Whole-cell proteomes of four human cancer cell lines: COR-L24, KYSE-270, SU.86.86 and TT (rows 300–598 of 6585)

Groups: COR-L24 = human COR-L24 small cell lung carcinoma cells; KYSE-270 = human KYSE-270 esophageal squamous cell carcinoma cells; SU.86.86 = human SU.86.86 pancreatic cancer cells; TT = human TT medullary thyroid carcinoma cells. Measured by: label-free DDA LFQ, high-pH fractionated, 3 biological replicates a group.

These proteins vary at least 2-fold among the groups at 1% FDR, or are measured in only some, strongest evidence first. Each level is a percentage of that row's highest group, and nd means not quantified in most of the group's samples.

| gene name | protein id | name | COR-L24 | KYSE-270 | SU.86.86 | TT |
| --- | --- | --- | --- | --- | --- | --- |
| SLC7A1 | P30825 | High affinity cationic amino acid transporter 1 | 100 | 67 | 41 | 2 |
| ALAS1 | P13196 | 5-aminolevulinate synthase, non-specific, mitochondrial | nd | 3 | 100 | 1 |
| ASS1 | P00966 | Argininosuccinate synthase | 100 | 11 | 26 | 3 |
| CHSY1 | Q86X52 | Chondroitin sulfate synthase 1 | 100 | 8 | 4 | 1 |
| TC2N | Q8N9U0 | Tandem C2 domains nuclear protein | 100 | 1 | 3 | 3 |
| PXDN | Q92626 | Peroxidasin homolog | 1 | 100 | <1 | nd |
| HSD11B2 | P80365 | 11-beta-hydroxysteroid dehydrogenase type 2 | 100 | nd | nd | <1 |
| CHUK | O15111 | Inhibitor of nuclear factor kappa-B kinase subunit alpha | 100 | 1 | 12 | 77 |
| ACYP1 | P07311 | Acylphosphatase-1 | 100 | 5 | 3 | 11 |
| PRDX2 | P32119 | Peroxiredoxin-2 | 89 | 21 | 5 | 100 |
| FANCD2 | Q9BXW9 | Fanconi anemia group D2 protein | 11 | 100 | 74 | <1 |
| AP3B2 | Q13367 | AP-3 complex subunit beta-2 | 99 | 2 | 6 | 100 |
| SCG2 | P13521 | Secretogranin-2 | <1 | nd | nd | 100 |
| EHD2 | Q9NZN4 | EH domain-containing protein 2 | nd | 100 | <1 | nd |
| PROS1 | P07225 | Vitamin K-dependent protein S | nd | <1 | nd | 100 |
| ADAM8 | P78325 | Disintegrin and metalloproteinase domain-containing protein 8 | nd | <1 | 100 | nd |
| CLDN3 | O15551 | Claudin-3 | 100 | 3 | 46 | 33 |
| LAMB3 | Q13751 | Laminin subunit beta-3 | nd | 99 | 100 | 3 |
| SIPA1L1 | O43166 | Signal-induced proliferation-associated 1-like protein 1 | 4 | 23 | 100 | 1 |
| ACSF2 | Q96CM8 | Medium-chain acyl-CoA ligase ACSF2, mitochondrial | 12 | 12 | 100 | <1 |
| PTPRJ | Q12913 | Receptor-type tyrosine-protein phosphatase eta | 25 | 2 | 100 | 6 |
| ATP6V0A2 | Q9Y487 | V-type proton ATPase 116 kDa subunit a 2 | 81 | 100 | 69 | 1 |
| EGFR | P00533 | Epidermal growth factor receptor | nd | 100 | 32 | 2 |
| ZNF385A | Q96PM9 | Zinc finger protein 385A | 100 | 33 | 1 | 8 |
| PHKA2 | P46019 | Phosphorylase b kinase regulatory subunit alpha, liver isoform | 100 | 51 | 2 | 46 |
| GDI1 | P31150 | Rab GDP dissociation inhibitor alpha | 100 | 4 | 5 | 76 |
| CAB39L | Q9H9S4 | Calcium-binding protein 39-like | nd | 1 | 7 | 100 |
| LRRC8A | Q8IWT6 | Volume-regulated anion channel subunit LRRC8A | 47 | 38 | 100 | 2 |
| TAGLN3 | Q9UI15 | Transgelin-3 | 100 | 4 | 2 | 30 |
| NKIRAS2 | Q9NYR9 | NF-kappa-B inhibitor-interacting Ras-like protein 2 | 53 | 4 | 3 | 100 |
| SMPD2 | O60906 | Sphingomyelin phosphodiesterase 2 | 3 | nd | 100 | 98 |
| HPCAL1 | P37235 | Hippocalcin-like protein 1 | 46 | 4 | 59 | 100 |
| PIR | O00625 | Pirin | 100 | 7 | 5 | 15 |
| PSIP1 | O75475 | PC4 and SFRS1-interacting protein | 6 | 78 | 100 | 59 |
| SHKBP1 | Q8TBC3 | SH3KBP1-binding protein 1 | 4 | 4 | 100 | 2 |
| MREG | Q8N565 | Melanoregulin | 100 | <1 | 7 | nd |
| GPC4 | O75487 | Glypican-4 | 88 | 100 | 6 | 4 |
| SYP | P08247 | Synaptophysin | 100 | 1 | nd | 62 |
| TYRO3 | Q06418 | Tyrosine-protein kinase receptor TYRO3 | 100 | nd | 1 | nd |
| TMEM168 | Q9H0V1 | Transmembrane protein 168 | 100 | 2 | nd | 69 |
| CEACAM5 | P06731 | Cell adhesion molecule CEACAM5 | nd | nd | 1 | 100 |
| PLD1 | Q13393 | Phospholipase D1 | nd | 24 | 100 | 2 |
| GSTM4 | Q03013 | Glutathione S-transferase Mu 4 | 100 | 1 | nd | <1 |
| PSPH | P78330 | Phosphoserine phosphatase | 100 | 3 | 8 | 17 |
| RPS6KA5 | O75582 | Ribosomal protein S6 kinase alpha-5 | 100 | 13 | 19 | 2 |
| HEXB | P07686 | Beta-hexosaminidase subunit beta | 4 | 33 | 64 | 100 |
| OMA1 | Q96E52 | Metalloendopeptidase OMA1, mitochondrial | nd | 100 | 28 | 2 |
| ACAT2 | Q9BWD1 | Acetyl-CoA acetyltransferase, cytosolic | 100 | 5 | 6 | 12 |
| PPM1E | Q8WY54 | Protein phosphatase 1E | 100 | 2 | nd | 29 |
| GALNT12 | Q8IXK2 | Polypeptide N-acetylgalactosaminyltransferase 12 | 7 | 37 | 100 | 3 |
| MDP1 | Q86V88 | Magnesium-dependent phosphatase 1 | 48 | nd | 2 | 100 |
| CNTFR | P26992 | Ciliary neurotrophic factor receptor subunit alpha | 100 | 3 | nd | 2 |
| MLKL | Q8NB16 | Mixed lineage kinase domain-like protein | 2 | 100 | 67 | nd |
| CHCHD4 | Q8N4Q1 | Mitochondrial intermembrane space import and assembly protein 40 | 3 | 100 | 93 | 57 |
| ITGB8 | P26012 | Integrin beta-8 | nd | 28 | 100 | 2 |
| TNPO2 | O14787 | Transportin-2 | 100 | <1 | 2 | 19 |
| RAB34 | Q9BZG1 | Ras-related protein Rab-34 | nd | 100 | 50 | <1 |
| MVK | Q03426 | Mevalonate kinase | 100 | 6 | 3 | 16 |
| TTC39B | Q5VTQ0 | Tetratricopeptide repeat protein 39B | 100 | 3 | 2 | nd |
| URB2 | Q14146 | Unhealthy ribosome biogenesis protein 2 homolog | 10 | 100 | 57 | 5 |
| GPATCH4 | Q5T3I0 | G patch domain-containing protein 4 | 3 | 100 | 73 | 43 |
| MANEAL | Q5VSG8 | Glycoprotein endo-alpha-1,2-mannosidase-like protein | 100 | 1 | nd | 27 |
| ADA | P00813 | Adenosine deaminase | 22 | 2 | 9 | 100 |
| ACVR2A | P27037 | Activin receptor type-2A | 100 | nd | 2 | 2 |
| ARHGDIB | P52566 | Rho GDP-dissociation inhibitor 2 | nd | 9 | 100 | 5 |
| RUFY3 | Q7L099 | Protein RUFY3 | 7 | 1 | 1 | 100 |
| PAX9 | P55771 | Paired box protein Pax-9 | nd | 28 | 2 | 100 |
| SYT11 | Q9BT88 | Synaptotagmin-11 | 100 | 1 | nd | 4 |
| MAPRE3 | Q9UPY8 | Microtubule-associated protein RP/EB family member 3 | 33 | 2 | 13 | 100 |
| NFXL1 | Q6ZNB6 | NF-X1-type zinc finger protein NFXL1 | 1 | 29 | 100 | 15 |
| CNN3 | Q15417 | Calponin-3 | 81 | 100 | 33 | 5 |
| DTX2 | Q86UW9 | Probable E3 ubiquitin-protein ligase DTX2 | nd | nd | 100 | 2 |
| FLNB | O75369 | Filamin-B | 29 | 34 | 100 | 9 |
| DCLK1 | O15075 | Serine/threonine-protein kinase DCLK1 | nd | 3 | nd | 100 |
| KCNH7 | Q9NS40 | Voltage-gated inwardly rectifying potassium channel KCNH7 | 100 | nd | nd | <1 |
| PLOD1 | Q02809 | Procollagen-lysine,2-oxoglutarate 5-dioxygenase 1 | 6 | 100 | 35 | 29 |
| HEXA | P06865 | Beta-hexosaminidase subunit alpha | 6 | 19 | 44 | 100 |
| RAB4B | P61018 | Ras-related protein Rab-4B | 47 | 5 | 100 | 43 |
| TRABD | Q9H4I3 | TraB domain-containing protein | 4 | 57 | 100 | 40 |
| ADAM9 | Q13443 | Disintegrin and metalloproteinase domain-containing protein 9 | 5 | 15 | 100 | 8 |
| PRNP | P04156 | Major prion protein | 15 | 56 | 100 | 3 |
| SEPTIN3 | Q9UH03 | Neuronal-specific septin-3 | 100 | 23 | 2 | 14 |
| NBEAL1 | Q6ZS30 | Neurobeachin-like protein 1 | 100 | 2 | 4 | 8 |
| LZTS1 | Q9Y250 | Leucine zipper putative tumor suppressor 1 | 100 | 1 | <1 | 6 |
| FCSK | Q8N0W3 | L-fucose kinase | 90 | 2 | nd | 100 |
| MYEF2 | Q9P2K5 | Myelin expression factor 2 | 23 | 4 | 19 | 100 |
| SMTN | P53814 | Smoothelin | 2 | <1 | 100 | 1 |
| ITGA3 | P26006 | Integrin alpha-3 | 5 | 54 | 100 | 19 |
| SH3KBP1 | Q96B97 | SH3 domain-containing kinase-binding protein 1 | 2 | 6 | 100 | 50 |
| TAPBP | O15533 | Tapasin | 2 | 36 | 100 | 25 |
| URB1 | O60287 | Nucleolar pre-ribosomal-associated protein 1 | 12 | 100 | 53 | 5 |
| PPP2R5B | Q15173 | Serine/threonine-protein phosphatase 2A 56 kDa regulatory subunit beta isoform | 100 | nd | 1 | 19 |
| MLXIPL | Q9NP71 | Carbohydrate-responsive element-binding protein | 100 | 2 | nd | nd |
| NIPA1 | Q7RTP0 | Magnesium transporter NIPA1 | 2 | 21 | 75 | 100 |
| DAAM1 | Q9Y4D1 | Disheveled-associated activator of morphogenesis 1 | 100 | 5 | 5 | 5 |
| STK26 | Q9P289 | Serine/threonine-protein kinase 26 | 96 | 100 | 36 | 6 |
| SKP2 | Q13309 | S-phase kinase-associated protein 2 | 22 | 99 | 100 | 2 |
| LYSMD2 | Q8IV50 | LysM and putative peptidoglycan-binding domain-containing protein 2 | 40 | 9 | 3 | 100 |
| HEBP2 | Q9Y5Z4 | Heme-binding protein 2 | 72 | 5 | 12 | 100 |
| RAB3IP | Q96QF0 | Rab-3A-interacting protein | 100 | nd | <1 | 48 |
| ST3GAL5 | Q9UNP4 | Lactosylceramide alpha-2,3-sialyltransferase | 100 | nd | <1 | 8 |
| HDAC6 | Q9UBN7 | Protein deacetylase HDAC6 | 100 | 7 | 3 | 19 |
| MAL2 | Q969L2 | Protein MAL2 | 4 | 5 | 100 | 7 |
| TFAP2A | P05549 | Transcription factor AP-2-alpha | 83 | 100 | 1 | 11 |
| SIX1 | Q15475 | Homeobox protein SIX1 | 100 | 11 | 2 | 3 |
| RTN4RL2 | Q86UN3 | Reticulon-4 receptor-like 2 | 100 | 9 | nd | 2 |
| NSG1 | P42857 | Neuronal vesicle trafficking-associated protein 1 | 100 | 1 | nd | nd |
| GSTT2B/GSTT2 | P0CG30 | Glutathione S-transferase theta-2B | 100 | <1 | nd | 50 |
| GAMT | Q14353 | Guanidinoacetate N-methyltransferase | 100 | 2 | 2 | 25 |
| MAFF | Q9ULX9 | Transcription factor MafF | 2 | 25 | 100 | 2 |
| MACROH2A2 | Q9P0M6 | Core histone macro-H2A.2 | 89 | 51 | 7 | 100 |
| SDF4 | Q9BRK5 | 45 kDa calcium-binding protein | 3 | 100 | 52 | 45 |
| FUCA1 | P04066 | Tissue alpha-L-fucosidase | <1 | 100 | 59 | 85 |
| NOL9 | Q5SY16 | Polynucleotide 5'-hydroxyl-kinase NOL9 | 12 | 100 | 52 | 6 |
| PARP4 | Q9UKK3 | Protein mono-ADP-ribosyltransferase PARP4 | 5 | 33 | 100 | 29 |
| P4HTM | Q9NXG6 | Transmembrane prolyl 4-hydroxylase | 6 | 17 | 2 | 100 |
| PC | P11498 | Pyruvate carboxylase, mitochondrial | 4 | 61 | 53 | 100 |
| RPS6KA3 | P51812 | Ribosomal protein S6 kinase alpha-3 | 16 | 6 | 6 | 100 |
| NAGLU | P54802 | Alpha-N-acetylglucosaminidase | 4 | 27 | 26 | 100 |
| BAIAP2 | Q9UQB8 | BAR/IMD domain-containing adapter protein 2 | 17 | 44 | 100 | 7 |
| TNIP1 | Q15025 | TNFAIP3-interacting protein 1 | 100 | <1 | 76 | 21 |
| PEX5L | Q8IYB4 | PEX5-related protein | 100 | nd | nd | <1 |
| HDGFL3 | Q9Y3E1 | Hepatoma-derived growth factor-related protein 3 | 43 | 3 | 58 | 100 |
| HAGH | Q16775 | Hydroxyacylglutathione hydrolase, mitochondrial | 52 | 5 | 9 | 100 |
| GPX4 | P36969 | Phospholipid hydroperoxide glutathione peroxidase GPX4 | 73 | nd | 1 | 100 |
| CADPS | Q9ULU8 | Calcium-dependent secretion activator 1 | 100 | nd | 3 | 10 |
| FAM120C | Q9NX05 | Constitutive coactivator of PPAR-gamma-like protein 2 | 100 | 49 | 1 | 56 |
| HMGCS1 | Q01581 | Hydroxymethylglutaryl-CoA synthase, cytoplasmic | 100 | 9 | 13 | 5 |
| RELCH | Q9P260 | RAB11-binding protein RELCH | 100 | 12 | 3 | 57 |
| LRCH3 | Q96II8 | DISP complex protein LRCH3 | 57 | 100 | 8 | 2 |
| PAFAH1B3 | Q15102 | Platelet-activating factor acetylhydrolase IB subunit alpha1 | 74 | 6 | 7 | 100 |
| EHD4 | Q9H223 | EH domain-containing protein 4 | 6 | 53 | 100 | 5 |
| HAUS8 | Q9BT25 | HAUS augmin-like complex subunit 8 | 100 | 49 | 2 | 8 |
| PBXIP1 | Q96AQ6 | Pre-B-cell leukemia transcription factor-interacting protein 1 | 34 | 100 | 6 | 100 |
| OSBPL1A | Q9BXW6 | Oxysterol-binding protein-related protein 1 | 100 | 6 | 1 | 16 |
| NPTX2 | P47972 | Neuronal pentraxin-2 | 100 | <1 | nd | nd |
| INPP5A | Q14642 | Inositol polyphosphate-5-phosphatase A | 7 | 82 | 2 | 100 |
| ZNF362 | Q5T0B9 | Zinc finger protein 362 | 100 | 8 | 3 | 23 |
| PEBP1 | P30086 | Phosphatidylethanolamine-binding protein 1 | 69 | 15 | 7 | 100 |
| ZNF516 | Q92618 | Zinc finger protein 516 | 75 | 56 | 2 | 100 |
| CUSTOS | Q96C57 | Protein CUSTOS | 16 | 100 | 60 | 2 |
| PIK3R2 | O00459 | Phosphatidylinositol 3-kinase regulatory subunit beta | 100 | 7 | <1 | 44 |
| STX3 | Q13277 | Syntaxin-3 | 18 | 2 | 100 | 64 |
| FBXO17 | Q96EF6 | F-box only protein 17 | nd | 1 | 100 | nd |
| PALM2AKAP2 | Q9Y2D5 | PALM2-AKAP2 fusion protein | 3 | 67 | 100 | 34 |
| PRKAA2 | P54646 | 5'-AMP-activated protein kinase catalytic subunit alpha-2 | 100 | 2 | <1 | 2 |
| SASH1 | O94885 | SAM and SH3 domain-containing protein 1 | 100 | nd | <1 | 48 |
| TP53 | P04637 | Cellular tumor antigen p53 | 9 | 1 | 100 | nd |
| ASRGL1 | Q7L266 | Isoaspartyl peptidase/L-asparaginase | 100 | 3 | nd | 60 |
| ECI1 | P42126 | Enoyl-CoA delta isomerase 1, mitochondrial | 5 | 21 | 20 | 100 |
| PDLIM7 | Q9NR12 | PDZ and LIM domain protein 7 | 5 | 25 | 100 | 11 |
| PTPRF | P10586 | Receptor-type tyrosine-protein phosphatase F | 100 | 39 | 18 | 9 |
| PANK4 | Q9NVE7 | 4'-phosphopantetheine phosphatase | 100 | 28 | 5 | 94 |
| DPP7 | Q9UHL4 | Dipeptidyl peptidase 2 | 2 | 15 | 8 | 100 |
| NHERF2 | Q15599 | Na(+)/H(+) exchange regulatory cofactor NHE-RF2 | 6 | 25 | 100 | 48 |
| IRGQ | Q8WZA9 | Immunity-related GTPase family Q protein | 100 | 7 | 5 | 35 |
| ARL3 | P36405 | ADP-ribosylation factor-like protein 3 | 100 | 6 | 2 | 49 |
| FLVCR1 | Q9Y5Y0 | Choline/ethanolamine transporter FLVCR1 | 100 | 73 | 6 | 74 |
| TKFC | Q3LXA3 | Triokinase/FMN cyclase | 100 | 7 | 7 | 92 |
| SLCO4A1 | Q96BD0 | Solute carrier organic anion transporter family member 4A1 | 4 | 28 | 100 | 4 |
| DPH2 | Q9BQC3 | 2-(3-amino-3-carboxypropyl)histidine synthase subunit 2 | 100 | 38 | 2 | 66 |
| PTPRN | Q16849 | Receptor-type tyrosine-protein phosphatase-like N | 3 | nd | nd | 100 |
| SERINC3 | Q13530 | Serine incorporator 3 | 100 | 8 | 19 | 1 |
| PLOD2 | O00469 | Procollagen-lysine,2-oxoglutarate 5-dioxygenase 2 | 16 | 100 | 47 | 5 |
| TMEM223 | A0PJW6 | Transmembrane protein 223 | 2 | 37 | 24 | 100 |
| SSH2 | Q76I76 | Protein phosphatase Slingshot homolog 2 | 100 | 1 | nd | 14 |
| PAPOLG | Q9BWT3 | Poly(A) polymerase gamma | 19 | 100 | 35 | 4 |
| SYNE3 | Q6ZMZ3 | Nesprin-3 | <1 | 68 | 41 | 100 |
| S100A16 | Q96FQ6 | Protein S100-A16 | nd | 100 | 34 | 3 |
| CACNA2D1 | P54289 | Voltage-dependent calcium channel subunit alpha-2/delta-1 | 25 | 7 | 10 | 100 |
| MTHFD1L | Q6UB35 | Monofunctional C1-tetrahydrofolate synthase, mitochondrial | 23 | 63 | 100 | 6 |
| CTPS1 | P17812 | CTP synthase 1 | 100 | 8 | 9 | 12 |
| FKBP11 | Q9NYL4 | Peptidyl-prolyl cis-trans isomerase FKBP11 | 4 | 100 | 38 | 17 |
| NT5DC3 | Q86UY8 | 5'-nucleotidase domain-containing protein 3 | 100 | 9 | 17 | 18 |
| COL18A1 | P39060 | Collagen alpha-1(XVIII) chain | 3 | 100 | 95 | nd |
| STMN2 | Q93045 | Stathmin-2 | 100 | 11 | 5 | 36 |
| CHMP4A | Q9BY43 | Charged multivesicular body protein 4a | 100 | 3 | 17 | 93 |
| CLCC1 | Q96S66 | Chloride channel CLIC-like protein 1 | 14 | 56 | 100 | 5 |
| STMN3 | Q9NZ72 | Stathmin-3 | 100 | 2 | nd | 22 |
| ATP2A3 | Q93084 | Sarcoplasmic/endoplasmic reticulum calcium ATPase 3 | 12 | 4 | 9 | 100 |
| LMBRD2 | Q68DH5 | G-protein coupled receptor-associated protein LMBRD2 | 100 | 6 | 3 | 65 |
| SPECC1 | Q5M775 | Cytospin-B | 5 | 96 | 100 | 24 |
| GINS1 | Q14691 | DNA replication complex GINS protein PSF1 | 35 | 100 | 42 | 3 |
| AEBP1 | Q8IUX7 | Adipocyte enhancer-binding protein 1 | nd | 100 | 2 | 2 |
| ST14 | Q9Y5Y6 | Suppressor of tumorigenicity 14 protein | 6 | 27 | 100 | 20 |
| NMNAT1 | Q9HAN9 | Nicotinamide/nicotinic acid mononucleotide adenylyltransferase 1 | 14 | 100 | 94 | 2 |
| RFTN1 | Q14699 | Raftlin | nd | 100 | 2 | nd |
| CD74 | P04233 | HLA class II histocompatibility antigen gamma chain | nd | 55 | 100 | 2 |
| SARS2 | Q9NP81 | Serine--tRNA ligase, mitochondrial | 15 | 5 | 100 | 10 |
| ADPRS | Q9NX46 | ADP-ribosylhydrolase ARH3 | 100 | 12 | 8 | 30 |
| IMPACT | Q9P2X3 | Protein IMPACT | 100 | nd | 2 | 63 |
| MTCL3 | Q5TF21 | Microtubule cross-linking factor 3 | 100 | 2 | 5 | 97 |
| RALGAPA2 | Q2PPJ7 | Ral GTPase-activating protein subunit alpha-2 | 93 | 2 | nd | 100 |
| SLIT1 | O75093 | Slit homolog 1 protein | 100 | 1 | 1 | 59 |
| PLXNA3 | P51805 | Plexin-A3 | 100 | 2 | nd | 3 |
| SOAT1 | P35610 | Sterol O-acyltransferase 1 | 13 | 73 | 100 | 3 |
| MVP | Q14764 | Major vault protein | 5 | 18 | 100 | 81 |
| MYO9B | Q13459 | Unconventional myosin-IXb | 100 | 4 | 2 | 15 |
| C1orf174 | Q8IYL3 | UPF0688 protein C1orf174 | 3 | 100 | 39 | 10 |
| RAB33A | Q14088 | Ras-related protein Rab-33A | 100 | 7 | 5 | 18 |
| ITGA2 | P17301 | Integrin alpha-2 | nd | 45 | 100 | 7 |
| ZNHIT6 | Q9NWK9 | Box C/D snoRNA protein 1 | 15 | 79 | 100 | 2 |
| NOVA1 | P51513 | RNA-binding protein Nova-1 | 3 | 21 | nd | 100 |
| TENM4 | Q6N022 | Teneurin-4 | 39 | 2 | 2 | 100 |
| PTGIS | Q16647 | Prostacyclin synthase | 100 | <1 | nd | <1 |
| CLTCL1 | P53675 | Clathrin heavy chain 2 | 100 | 2 | 2 | nd |
| NME4 | O00746 | Nucleoside diphosphate kinase, mitochondrial | 9 | nd | <1 | 100 |
| POLE2 | P56282 | DNA polymerase epsilon subunit 2 | 82 | 100 | 42 | 2 |
| PCSK1 | P29120 | Neuroendocrine convertase 1 | 2 | nd | nd | 100 |
| ZZEF1 | O43149 | Zinc finger ZZ-type and EF-hand domain-containing protein 1 | 100 | 7 | 1 | 79 |
| NDFIP1 | Q9BT67 | NEDD4 family-interacting protein 1 | 100 | 1 | 8 | 6 |
| BAIAP2L1 | Q9UHR4 | BAR/IMD domain-containing adapter protein 2-like 1 | 47 | 62 | 100 | 6 |
| ARRB1 | P49407 | Beta-arrestin-1 | 3 | 10 | 4 | 100 |
| PDK1 | Q15118 | [Pyruvate dehydrogenase (acetyl-transferring)] kinase isozyme 1, mitochondrial | 100 | 30 | 6 | 22 |
| APOL2 | Q9BQE5 | Apolipoprotein L2 | 5 | 30 | 100 | 42 |
| TPPP | O94811 | Tubulin polymerization-promoting protein | 61 | 2 | nd | 100 |
| TRAPPC9 | Q96Q05 | Trafficking protein particle complex subunit 9 | 39 | 4 | 11 | 100 |
| CCDC14 | Q49A88 | Coiled-coil domain-containing protein 14 | 100 | 36 | nd | 2 |
| MRM1 | Q6IN84 | rRNA methyltransferase 1, mitochondrial | 41 | 1 | 91 | 100 |
| SIDT2 | Q8NBJ9 | SID1 transmembrane family member 2 | 31 | 2 | <1 | 100 |
| ABCB1 | P08183 | ATP-dependent translocase ABCB1 | nd | <1 | nd | 100 |
| SCOC | Q9UIL1 | Short coiled-coil protein | 100 | 1 | 3 | 14 |
| NCK2 | O43639 | Cytoplasmic protein NCK2 | 100 | nd | 5 | 4 |
| CLDN12 | P56749 | Claudin-12 | 100 | 8 | 16 | 3 |
| FNDC3B | Q53EP0 | Fibronectin type III domain-containing protein 3B | 2 | 57 | 100 | 12 |
| PDP1 | Q9P0J1 | [Pyruvate dehydrogenase [acetyl-transferring]]-phosphatase 1, mitochondrial | 5 | 40 | 100 | 27 |
| SPPL2B | Q8TCT7 | Signal peptide peptidase-like 2B | 100 | 7 | 5 | 38 |
| TECPR1 | Q7Z6L1 | Tectonin beta-propeller repeat-containing protein 1 | 100 | nd | nd | 3 |
| PGK1 | P00558 | Phosphoglycerate kinase 1 | 100 | 24 | 9 | 32 |
| OPTN | Q96CV9 | Optineurin | 100 | 4 | 2 | 26 |
| RIMOC1 | A6NDU8 | RAB7A-interacting MON1-CCZ1 complex subunit 1 | 100 | 8 | 2 | 69 |
| SLC43A3 | Q8NBI5 | Equilibrative nucleobase transporter 1 | 26 | 3 | 100 | nd |
| BCAT1 | P54687 | Branched-chain-amino-acid aminotransferase, cytosolic | 100 | 8 | 53 | nd |
| PLEKHA6 | Q9Y2H5 | Pleckstrin homology domain-containing family A member 6 | 25 | 4 | 100 | 50 |
| ERN1 | O75460 | Serine/threonine-protein kinase/endoribonuclease IRE1 | 49 | 3 | 100 | 25 |
| ENTPD2 | Q9Y5L3 | Ectonucleoside triphosphate diphosphohydrolase 2 | 6 | 100 | 2 | 25 |
| ICAM1 | P05362 | Intercellular adhesion molecule 1 | 9 | 100 | 6 | 23 |
| ITGB1 | P05556 | Integrin beta-1 | 10 | 69 | 100 | 15 |
| SYN2 | Q92777 | Synapsin-2 | 100 | 1 | nd | nd |
| PARD6B | Q9BYG5 | Partitioning defective 6 homolog beta | 42 | 4 | 100 | 18 |
| CAMK4 | Q16566 | Calcium/calmodulin-dependent protein kinase type IV | 100 | 10 | 3 | 27 |
| LAMA3 | Q16787 | Laminin subunit alpha-3 | 2 | 76 | 100 | 2 |
| SLC5A3 | P53794 | Sodium/myo-inositol cotransporter | 67 | 100 | 25 | 4 |
| GABARAPL2 | P60520 | Gamma-aminobutyric acid receptor-associated protein-like 2 | 85 | 7 | 11 | 100 |
| NOP2 | P46087 | 28S rRNA (cytosine(4447)-C(5))-methyltransferase | 9 | 100 | 66 | 24 |
| GALNT6 | Q8NCL4 | Polypeptide N-acetylgalactosaminyltransferase 6 | 13 | 40 | 100 | 1 |
| LMBRD1 | Q9NUN5 | Lysosomal cobalamin transport escort protein LMBD1 | 100 | 5 | 9 | 7 |
| TTC7B | Q86TV6 | Tetratricopeptide repeat protein 7B | 100 | 10 | 7 | 4 |
| PRPSAP2 | O60256 | Phosphoribosyl pyrophosphate synthase-associated protein 2 | 100 | 25 | 6 | 28 |
| MRC2 | Q9UBG0 | C-type mannose receptor 2 | <1 | 100 | nd | nd |
| KDM3A | Q9Y4C1 | Lysine-specific demethylase 3A | 100 | 92 | 3 | 3 |
| PODXL2 | Q9NZ53 | Podocalyxin-like protein 2 | 100 | 32 | 4 | 59 |
| SEMA4C | Q9C0C4 | Semaphorin-4C | 100 | 5 | 10 | 82 |
| STXBP5 | Q5T5C0 | Syntaxin-binding protein 5 | 12 | 1 | 17 | 100 |
| NKX2-1/NKX2-4 | P43699 | Homeobox protein Nkx-2.1 | nd | 3 | nd | 100 |
| CALCOCO1 | Q9P1Z2 | Calcium-binding and coiled-coil domain-containing protein 1 | 100 | 2 | nd | 15 |
| CPQ | Q9Y646 | Carboxypeptidase Q | nd | 1 | 1 | 100 |
| GALK1 | P51570 | Galactokinase | 100 | 9 | 6 | 34 |
| IDUA | P35475 | Alpha-L-iduronidase | <1 | nd | 7 | 100 |
| PARP14 | Q460N5 | Protein mono-ADP-ribosyltransferase PARP14 | 2 | 100 | 90 | 25 |
| NUDT12 | Q9BQG2 | NAD-capped RNA hydrolase NUDT12 | 100 | 6 | 2 | 66 |
| RPE | Q96AT9 | Ribulose-phosphate 3-epimerase | 100 | 4 | 10 | 26 |
| SASS6 | Q6UVJ0 | Spindle assembly abnormal protein 6 homolog | 100 | 64 | 4 | nd |
| QNG1 | Q5T6V5 | Queuosine 5'-phosphate N-glycosylase/hydrolase | 100 | 3 | 29 | 86 |
| CDH6 | P55285 | Cadherin-6 | nd | 4 | 100 | 32 |
| EPHB2 | P29323 | Ephrin type-B receptor 2 | 3 | 5 | 100 | 4 |
| CPNE2 | Q96FN4 | Copine-2 | 100 | 45 | 42 | 6 |
| LACTB | P83111 | Serine beta-lactamase-like protein LACTB, mitochondrial | 100 | 46 | 67 | 3 |
| NR2F2/NR2F1 | P24468 | COUP transcription factor 2 | 41 | 34 | 100 | 3 |
| MCCC2 | Q9HCC0 | Methylcrotonoyl-CoA carboxylase beta chain, mitochondrial | 7 | 38 | 100 | 53 |
| GNPDA2 | Q8TDQ7 | Glucosamine-6-phosphate deaminase 2 | 77 | 8 | 3 | 100 |
| RHOF | Q9HBH0 | Rho-related GTP-binding protein RhoF | nd | 13 | 100 | <1 |
| RAB39B | Q96DA2 | Ras-related protein Rab-39B | 55 | 3 | nd | 100 |
| INF2 | Q27J81 | Inverted formin-2 | 18 | 50 | 100 | 9 |
| RBM38 | Q9H0Z9 | RNA-binding protein 38 | 100 | 17 | 6 | 22 |
| MTCL2 | O94964 | Microtubule cross-linking factor 2 | 100 | 8 | 3 | 15 |
| UGDH | O60701 | UDP-glucose 6-dehydrogenase | 7 | 21 | 100 | 27 |
| MTR | Q99707 | Methionine synthase | 26 | 53 | 4 | 100 |
| CTDSP2 | O14595 | Carboxy-terminal domain RNA polymerase II polypeptide A small phosphatase 2 | 100 | 3 | 10 | 8 |
| PYGL | P06737 | Glycogen phosphorylase, liver form | 22 | 100 | 59 | 8 |
| ADGRG1 | Q9Y653 | Adhesion G-protein coupled receptor G1 | 5 | 41 | 100 | 76 |
| CEP120 | Q8N960 | Centrosomal protein of 120 kDa | 100 | 49 | 4 | 12 |
| FAM169A | Q9Y6X4 | Soluble lamin-associated protein of 75 kDa | 2 | 16 | 35 | 100 |
| ATP13A3 | Q9H7F0 | Polyamine-transporting ATPase 13A3 | 100 | 28 | 80 | 4 |
| GNPTAB | Q3T906 | N-acetylglucosamine-1-phosphotransferase subunits alpha/beta | 28 | 100 | 5 | 76 |
| UFC1 | Q9Y3C8 | Ubiquitin-fold modifier-conjugating enzyme 1 | 29 | 6 | 11 | 100 |
| NES | P48681 | Nestin | 11 | 93 | 100 | 10 |
| CEP41 | Q9BYV8 | Centrosomal protein of 41 kDa | 65 | 8 | 4 | 100 |
| MFGE8 | Q08431 | Lactadherin | 100 | 3 | 10 | 32 |
| RIGI | O95786 | Antiviral innate immune response receptor RIG-I | 2 | nd | 100 | 4 |
| ITGA4 | P13612 | Integrin alpha-4 | 3 | 100 | 3 | 1 |
| SCARB2 | Q14108 | Lysosome membrane protein 2 | 61 | 8 | 42 | 100 |
| LFNG | Q8NES3 | Beta-1,3-N-acetylglucosaminyltransferase lunatic fringe | 3 | nd | 4 | 100 |
| DPCD | Q9BVM2 | Protein DPCD | 94 | 45 | 2 | 100 |
| STMN1 | P16949 | Stathmin | 100 | 10 | 7 | 28 |
| PMVK | Q15126 | Phosphomevalonate kinase | 35 | 7 | 13 | 100 |
| ANXA4 | P09525 | Annexin A4 | 10 | 72 | 100 | 76 |
| PCMTD1 | Q96MG8 | Protein-L-isoaspartate O-methyltransferase domain-containing protein 1 | nd | 2 | 2 | 100 |
| ATR | Q13535 | Serine/threonine-protein kinase ATR | 23 | 100 | 63 | 2 |